**Lactate, pyruvate and amino acids in human small airway epithelial cells during hMPV or RSV infection**

Primary human small airway epithelial cells were put into basal medium without growth factors, infected with human metapneumovirus (hMPV, multiplicity of infection 3) or respiratory syncytial virus (RSV), and harvested at 0, 6, 15 and 24 hours. These two related respiratory RNA viruses infect the airway epithelium. Gas chromatography–mass spectrometry measured glycolytic end products and citric acid cycle–linked amino and keto acids in the cells.

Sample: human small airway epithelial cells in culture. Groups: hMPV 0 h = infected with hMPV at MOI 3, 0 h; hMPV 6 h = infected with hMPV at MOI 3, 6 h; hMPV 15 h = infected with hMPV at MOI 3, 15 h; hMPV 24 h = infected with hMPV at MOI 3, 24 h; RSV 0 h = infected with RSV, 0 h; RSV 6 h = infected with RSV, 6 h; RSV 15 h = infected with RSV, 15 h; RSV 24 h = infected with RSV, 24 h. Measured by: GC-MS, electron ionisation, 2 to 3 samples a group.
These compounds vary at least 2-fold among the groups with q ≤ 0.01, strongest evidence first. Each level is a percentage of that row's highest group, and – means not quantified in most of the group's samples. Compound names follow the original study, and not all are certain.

molecule	hMPV 0 h	hMPV 6 h	hMPV 15 h	hMPV 24 h	RSV 0 h	RSV 6 h	RSV 15 h	RSV 24 h
Lactic acid	5	8	50	100	4	7	44	78
Pyruvic acid	60	32	58	100	35	37	21	15
Glutamic acid	52	58	71	69	31	54	77	100
Glutamine	58	43	69	100	33	46	43	77
2-Oxoglutaric acid	79	73	72	100	49	87	52	53

Lactate rises strongly with time after both infections, from near-baseline at 0 h to its highest level at 24 h, pointing to increased glycolytic output. Pyruvate behaves differently in the two infections, peaking at 24 h with hMPV but falling after 6 h with RSV. There are no uninfected controls at the later time points, so effects of time in unsupplemented medium cannot be separated from infection.